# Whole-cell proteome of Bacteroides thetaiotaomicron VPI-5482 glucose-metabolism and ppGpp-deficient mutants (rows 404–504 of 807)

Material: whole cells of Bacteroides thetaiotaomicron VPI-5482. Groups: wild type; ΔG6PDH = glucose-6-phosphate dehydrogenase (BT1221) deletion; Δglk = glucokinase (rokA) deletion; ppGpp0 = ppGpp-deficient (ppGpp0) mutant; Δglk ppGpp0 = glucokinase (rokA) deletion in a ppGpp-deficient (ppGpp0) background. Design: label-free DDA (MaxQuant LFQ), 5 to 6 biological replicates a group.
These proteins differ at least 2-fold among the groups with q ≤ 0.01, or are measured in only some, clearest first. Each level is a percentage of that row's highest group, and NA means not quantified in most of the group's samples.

BT_4038 (SusD homolog) — wild type = 23, ΔG6PDH = 23, Δglk = 44, ppGpp0 = 90, Δglk ppGpp0 = 100
BT_3235 (BACON domain-containing protein) — wild type = 100, ΔG6PDH = NA, Δglk = 65, ppGpp0 = 58, Δglk ppGpp0 = 25
gpmA1 (2,3-bisphosphoglycerate-dependent phosphoglycerate mutase 1) — wild type = 80, ΔG6PDH = 41, Δglk = 100, ppGpp0 = 58, Δglk ppGpp0 = 89
ileS (Isoleucine--tRNA ligase) — wild type = 74, ΔG6PDH = 63, Δglk = 41, ppGpp0 = 100, Δglk ppGpp0 = 56
guaA2 (Putative GMP synthase [glutamine-hydrolyzing] 2) — wild type = 100, ΔG6PDH = 45, Δglk = 49, ppGpp0 = 94, Δglk ppGpp0 = 49
BT_3688 (Putative acetyltransferase) — wild type = 44, ΔG6PDH = 100, Δglk = 78, ppGpp0 = 33, Δglk ppGpp0 = 50
BT_1923 (O-acetylhomoserine (Thiol)-lyase) — wild type = 81, ΔG6PDH = 58, Δglk = 39, ppGpp0 = 100, Δglk ppGpp0 = 55
panB (3-methyl-2-oxobutanoate hydroxymethyltransferase) — wild type = 89, ΔG6PDH = 66, Δglk = 42, ppGpp0 = 100, Δglk ppGpp0 = 51
BT_0408 (YtxH domain-containing protein) — wild type = 27, ΔG6PDH = 70, Δglk = 74, ppGpp0 = 23, Δglk ppGpp0 = 100
queF (NADPH-dependent 7-cyano-7-deazaguanine reductase) — wild type = 85, ΔG6PDH = 54, Δglk = 43, ppGpp0 = 100, Δglk ppGpp0 = 48
BT_0776 (DUF362 domain-containing protein) — wild type = 20, ΔG6PDH = NA, Δglk = 44, ppGpp0 = 37, Δglk ppGpp0 = 100
BT_1236 (2,3-cyclic-nucleotide 2-phosphodiesterase) — wild type = 93, ΔG6PDH = 34, Δglk = 95, ppGpp0 = 100, Δglk ppGpp0 = 96
rsfS (Ribosomal silencing factor RsfS) — wild type = 34, ΔG6PDH = 52, Δglk = 65, ppGpp0 = 39, Δglk ppGpp0 = 100
BT_0866 (SusD homolog) — wild type = NA, ΔG6PDH = 45, Δglk = 46, ppGpp0 = 13, Δglk ppGpp0 = 100
BT_1403 (1-deoxy-D-xylulose-5-phosphate synthase (EC 2.2.1.7)) — wild type = 100, ΔG6PDH = 57, Δglk = 38, ppGpp0 = 86, Δglk ppGpp0 = 39
nuoB (NADH-quinone oxidoreductase subunit B) — wild type = 92, ΔG6PDH = 64, Δglk = 42, ppGpp0 = 100, Δglk ppGpp0 = 37
BT_2146 (4-alpha-glucanotransferase (EC 2.4.1.25) (Amylomaltase) (Disproportionating enzyme)) — wild type = 68, ΔG6PDH = 41, Δglk = 48, ppGpp0 = 100, Δglk ppGpp0 = 77
BT_0693 (Putative ABC transport system, membrane protein) — wild type = 100, ΔG6PDH = 24, Δglk = 36, ppGpp0 = 69, Δglk ppGpp0 = 24
BT_3885 (Putative phosphohydrolase, Icc family) — wild type = 50, ΔG6PDH = 49, Δglk = 100, ppGpp0 = 44, Δglk ppGpp0 = 98
BT_2043 (DUF6249 domain-containing protein) — wild type = 100, ΔG6PDH = 45, Δglk = 36, ppGpp0 = 74, Δglk ppGpp0 = 37
BT_1537 (Putative NADH dehydrogenase) — wild type = 47, ΔG6PDH = 100, Δglk = 73, ppGpp0 = 42, Δglk ppGpp0 = 63
BT_3856 (DUF3823 domain-containing protein) — wild type = 100, ΔG6PDH = 59, Δglk = 32, ppGpp0 = 85, Δglk ppGpp0 = 53
BT_2540 (Two-component system sensor histidine kinase) — wild type = 40, ΔG6PDH = 77, Δglk = 100, ppGpp0 = 37, Δglk ppGpp0 = 95
BT_3781 (Metal-independent alpha-mannosidase) — wild type = 56, ΔG6PDH = 31, Δglk = 98, ppGpp0 = 60, Δglk ppGpp0 = 100
leuC (3-isopropylmalate dehydratase large subunit) — wild type = 70, ΔG6PDH = 64, Δglk = 38, ppGpp0 = 100, Δglk ppGpp0 = 47
uxaB (Altronate oxidoreductase) — wild type = 89, ΔG6PDH = 41, Δglk = 45, ppGpp0 = 100, Δglk ppGpp0 = 53
BT_3925 (Nucleoside diphosphate kinase) — wild type = 50, ΔG6PDH = 54, Δglk = 100, ppGpp0 = 42, Δglk ppGpp0 = 55
BT_4595 (DUF5606 domain-containing protein) — wild type = 73, ΔG6PDH = 50, Δglk = 42, ppGpp0 = 100, Δglk ppGpp0 = 55
hutI (Imidazolonepropionase) — wild type = 82, ΔG6PDH = 37, Δglk = 100, ppGpp0 = 50, Δglk ppGpp0 = 64
BT_0832 (phosphoserine phosphatase (EC 3.1.3.3) (O-phosphoserine phosphohydrolase)) — wild type = 100, ΔG6PDH = 93, Δglk = 49, ppGpp0 = 93, Δglk ppGpp0 = 45
BT_3868 (Beta-N-hexosaminidase, glycosyl hyrolase family 20) — wild type = 48, ΔG6PDH = 45, Δglk = 100, ppGpp0 = 62, Δglk ppGpp0 = 91
BT_3807 (Putative outer membrane protein) — wild type = 63, ΔG6PDH = 100, Δglk = 91, ppGpp0 = 44, Δglk ppGpp0 = 58
BT_4202 (Lipocalin-like domain-containing protein) — wild type = 11, ΔG6PDH = NA, Δglk = 100, ppGpp0 = 33, Δglk ppGpp0 = 80
BT_3223 (OMP_b-brl domain-containing protein) — wild type = 22, ΔG6PDH = NA, Δglk = 100, ppGpp0 = 15, Δglk ppGpp0 = 11
BT_1328 (DUF3078 domain-containing protein) — wild type = 37, ΔG6PDH = 100, Δglk = 75, ppGpp0 = 37, Δglk ppGpp0 = 77
BT_1077 (Putative aspartate aminotransferase) — wild type = 65, ΔG6PDH = 46, Δglk = 54, ppGpp0 = 100, Δglk ppGpp0 = 91
BT_2212 (Magnesium chelatase, subunit I, putative ATPase) — wild type = 100, ΔG6PDH = 44, Δglk = 92, ppGpp0 = 89, Δglk ppGpp0 = 89
pyrH (Uridylate kinase) — wild type = 100, ΔG6PDH = 53, Δglk = 45, ppGpp0 = 98, Δglk ppGpp0 = 69
BT_3783 (Putative endonuclease/exonuclease/phosphatase family protein) — wild type = 80, ΔG6PDH = 33, Δglk = 100, ppGpp0 = 71, Δglk ppGpp0 = 96
BT_0727 (Clostripain-related protein) — wild type = 31, ΔG6PDH = 99, Δglk = 100, ppGpp0 = 37, Δglk ppGpp0 = 51
BT_1210 (Cytochrome D ubiquinol oxidase subunit I) — wild type = 64, ΔG6PDH = 97, Δglk = 100, ppGpp0 = 47, Δglk ppGpp0 = 89
hppA (Putative K(+)-stimulated pyrophosphate-energized sodium pump) — wild type = 81, ΔG6PDH = 30, Δglk = 100, ppGpp0 = 76, Δglk ppGpp0 = 69
BT_0771 (1,4-alpha-glucan branching enzyme (EC 2.4.1.18)) — wild type = 47, ΔG6PDH = 54, Δglk = 80, ppGpp0 = 55, Δglk ppGpp0 = 100
BT_3147 (Fimbrillin family protein) — wild type = 97, ΔG6PDH = 46, Δglk = 52, ppGpp0 = 100, Δglk ppGpp0 = 69
BT_2038 (Cation efflux system protein) — wild type = 49, ΔG6PDH = 63, Δglk = 100, ppGpp0 = 36, Δglk ppGpp0 = 76
BT_2103 (Transcriptional regulator) — wild type = 95, ΔG6PDH = 35, Δglk = 61, ppGpp0 = 100, Δglk ppGpp0 = 71
BT_4699 (Putative hydrolase, haloacid dehalogenase-like hydrolase) — wild type = 51, ΔG6PDH = 100, Δglk = 84, ppGpp0 = 45, Δglk ppGpp0 = 86
BT_3806 (Translocation/assembly module TamB) — wild type = 62, ΔG6PDH = 100, Δglk = 87, ppGpp0 = 44, Δglk ppGpp0 = 50
BT_4694 (Cation efflux system protein) — wild type = 96, ΔG6PDH = 100, Δglk = 29, ppGpp0 = 78, Δglk ppGpp0 = NA
BT_1242 (ABC transporter ATP-binding protein) — wild type = 92, ΔG6PDH = 78, Δglk = 41, ppGpp0 = 100, Δglk ppGpp0 = 71
BT_2622 (Xylan alpha-1,2-glucuronidase (EC 3.2.1.131)) — wild type = NA, ΔG6PDH = 14, Δglk = 84, ppGpp0 = NA, Δglk ppGpp0 = 100
BT_3692 (phosphate acetyltransferase (EC 2.3.1.8)) — wild type = 79, ΔG6PDH = 69, Δglk = 44, ppGpp0 = 100, Δglk ppGpp0 = 57
BT_0535 (Iron-containing alcohol dehydrogenase) — wild type = 40, ΔG6PDH = 100, Δglk = 75, ppGpp0 = 50, Δglk ppGpp0 = 72
BT_4487 (Putative membrane-bound lytic murein transglycosylase) — wild type = 42, ΔG6PDH = 100, Δglk = 99, ppGpp0 = 44, Δglk ppGpp0 = 74
pncB (Nicotinate phosphoribosyltransferase (NAPRTase) (EC 6.3.4.21)) — wild type = 34, ΔG6PDH = 100, Δglk = 83, ppGpp0 = 31, Δglk ppGpp0 = 71
BT_3294 (Putative alpha-glucosidase) — wild type = 100, ΔG6PDH = 43, Δglk = 92, ppGpp0 = 84, Δglk ppGpp0 = 100
BT_1106 (Fructose-bisphosphate aldolase class I) — wild type = 87, ΔG6PDH = 42, Δglk = 100, ppGpp0 = 80, Δglk ppGpp0 = 89
BT_1955 (Putative cell wall biogenesis protein) — wild type = 95, ΔG6PDH = 46, Δglk = 94, ppGpp0 = 81, Δglk ppGpp0 = 100
BT_3994 (Putative alpha-1,2-mannosidase) — wild type = 46, ΔG6PDH = 20, Δglk = 97, ppGpp0 = 56, Δglk ppGpp0 = 100
pfp (Pyrophosphate--fructose 6-phosphate 1-phosphotransferase) — wild type = 90, ΔG6PDH = 67, Δglk = 45, ppGpp0 = 100, Δglk ppGpp0 = 65
BT_2253 (Putative outer membrane protein TolC) — wild type = 100, ΔG6PDH = 28, Δglk = 66, ppGpp0 = 74, Δglk ppGpp0 = 67
BT_2145 (Vitamin B12-dependent ribonucleotide reductase (EC 1.17.4.1)) — wild type = 54, ΔG6PDH = 48, Δglk = 69, ppGpp0 = 50, Δglk ppGpp0 = 100
BT_2691 (Methenyltetrahydrofolate cyclohydrolase) — wild type = 85, ΔG6PDH = 29, Δglk = 100, ppGpp0 = 57, Δglk ppGpp0 = 53
BT_1757 (Fructokinase) — wild type = 100, ΔG6PDH = 43, Δglk = 59, ppGpp0 = 84, Δglk ppGpp0 = 64
purT (Formate-dependent phosphoribosylglycinamide formyltransferase) — wild type = 90, ΔG6PDH = 46, Δglk = 52, ppGpp0 = 100, Δglk ppGpp0 = 60
hutU (Urocanate hydratase (Urocanase) (EC 4.2.1.49) (Imidazolonepropionate hydrolase)) — wild type = 100, ΔG6PDH = 40, Δglk = 74, ppGpp0 = 66, Δglk ppGpp0 = 43
BT_0304 (Acriflavine resistance protein A) — wild type = 45, ΔG6PDH = 100, Δglk = 73, ppGpp0 = 57, Δglk ppGpp0 = 80
BT_0804 (Putative carbon-nitrogen hydrolase) — wild type = 92, ΔG6PDH = 44, Δglk = 39, ppGpp0 = 100, Δglk ppGpp0 = 54
BT_1456 (Thioredoxin (TRX)) — wild type = 42, ΔG6PDH = 40, Δglk = 94, ppGpp0 = 49, Δglk ppGpp0 = 100
BT_2034 (Two-component system response regulator) — wild type = 100, ΔG6PDH = 42, Δglk = 85, ppGpp0 = 81, Δglk ppGpp0 = 56
BT_0957 (Putative transport-related membrane protein) — wild type = NA, ΔG6PDH = 100, Δglk = 97, ppGpp0 = NA, Δglk ppGpp0 = 34
BT_2172 (SusC homolog) — wild type = 100, ΔG6PDH = 30, Δglk = 67, ppGpp0 = 79, Δglk ppGpp0 = 73
mgsA (Methylglyoxal synthase (MGS) (EC 4.2.3.3)) — wild type = 89, ΔG6PDH = 45, Δglk = 100, ppGpp0 = 56, Δglk ppGpp0 = 74
BT_2082 (OMP_b-brl_2 domain-containing protein) — wild type = 38, ΔG6PDH = 57, Δglk = 100, ppGpp0 = 39, Δglk ppGpp0 = 59
BT_1367 (Hydrolase, metal-dependent) — wild type = 40, ΔG6PDH = 100, Δglk = 100, ppGpp0 = 39, Δglk ppGpp0 = 52
BT_4081 (SusC homolog) — wild type = 18, ΔG6PDH = NA, Δglk = 83, ppGpp0 = 17, Δglk ppGpp0 = 100
BT_1070 (PAPS_reduct domain-containing protein) — wild type = 27, ΔG6PDH = NA, Δglk = 21, ppGpp0 = 25, Δglk ppGpp0 = 100
BT_3782 (Glycoside hydrolase family 73) — wild type = 52, ΔG6PDH = 35, Δglk = 87, ppGpp0 = 44, Δglk ppGpp0 = 100
trpD (Anthranilate phosphoribosyltransferase) — wild type = 61, ΔG6PDH = 100, Δglk = 52, ppGpp0 = 64, Δglk ppGpp0 = 35
BT_0822 (Putative metallo-beta-lactamase superfamily hydrolase) — wild type = 92, ΔG6PDH = 61, Δglk = 44, ppGpp0 = 100, Δglk ppGpp0 = 55
BT_2093 (Putative cytidylate kinase) — wild type = 87, ΔG6PDH = 51, Δglk = 49, ppGpp0 = 100, Δglk ppGpp0 = 74
BT_3401 (Toll-Interleukin receptor) — wild type = 49, ΔG6PDH = 50, Δglk = 100, ppGpp0 = 33, Δglk ppGpp0 = 91
BT_1878 (Putative alpha-1,2-mannosidase) — wild type = 63, ΔG6PDH = 63, Δglk = 100, ppGpp0 = 49, Δglk ppGpp0 = 92
BT_2017 (Glucose-1-phosphate thymidylyltransferase (EC 2.7.7.24)) — wild type = 90, ΔG6PDH = 63, Δglk = 47, ppGpp0 = 100, Δglk ppGpp0 = 61
BT_0701 (Putative ATPase/kinase) — wild type = 79, ΔG6PDH = 48, Δglk = 61, ppGpp0 = 98, Δglk ppGpp0 = 100
BT_1332 (Pyridoxal phosphate homeostasis protein (PLP homeostasis protein)) — wild type = 48, ΔG6PDH = 100, Δglk = 78, ppGpp0 = 48, Δglk ppGpp0 = 68
buk (Probable butyrate kinase) — wild type = 64, ΔG6PDH = 45, Δglk = 94, ppGpp0 = 57, Δglk ppGpp0 = 100
BT_3312 (Glucosylceramidase) — wild type = 100, ΔG6PDH = 38, Δglk = 76, ppGpp0 = 96, Δglk ppGpp0 = 92
BT_0871 (Diacylglycerol kinase-like, catalytic region) — wild type = 46, ΔG6PDH = 100, Δglk = 86, ppGpp0 = 50, Δglk ppGpp0 = 68
BT_1580 (Lactoylglutathione lyase) — wild type = 46, ΔG6PDH = 100, Δglk = 91, ppGpp0 = 38, Δglk ppGpp0 = 52
BT_3962 (Glycoside hydrolase family 92) — wild type = 55, ΔG6PDH = 31, Δglk = 88, ppGpp0 = 48, Δglk ppGpp0 = 100
BT_1051 (Beta-hexosaminidase) — wild type = 24, ΔG6PDH = 41, Δglk = 46, ppGpp0 = 25, Δglk ppGpp0 = 100
BT_1104 (Small heat shock protein) — wild type = 64, ΔG6PDH = 25, Δglk = 67, ppGpp0 = 100, Δglk ppGpp0 = 46
BT_4293 (AAA-ATPase_like domain-containing protein) — wild type = 49, ΔG6PDH = 100, Δglk = 90, ppGpp0 = 52, Δglk ppGpp0 = 86
BT_3622 (Glycoside transferase family 2) — wild type = 91, ΔG6PDH = 45, Δglk = 51, ppGpp0 = 100, Δglk ppGpp0 = 68
BT_2435 (MarR family transcriptional regulator) — wild type = 37, ΔG6PDH = 100, Δglk = 79, ppGpp0 = 40, Δglk ppGpp0 = 60
xylA (Xylose isomerase) — wild type = 71, ΔG6PDH = 43, Δglk = 78, ppGpp0 = 87, Δglk ppGpp0 = 100
BT_1370 (NAD dependent nucleotide-diphosphate-sugar epimerase) — wild type = 68, ΔG6PDH = 40, Δglk = 61, ppGpp0 = 100, Δglk ppGpp0 = 74
era (GTPase Era) — wild type = 48, ΔG6PDH = 86, Δglk = 100, ppGpp0 = 46, Δglk ppGpp0 = 62
trpB (Tryptophan synthase beta chain) — wild type = 47, ΔG6PDH = 100, Δglk = 48, ppGpp0 = 52, Δglk ppGpp0 = 37
BT_1975 (tRNA nucleotidyltransferase) — wild type = 87, ΔG6PDH = 86, Δglk = 41, ppGpp0 = 100, Δglk ppGpp0 = 54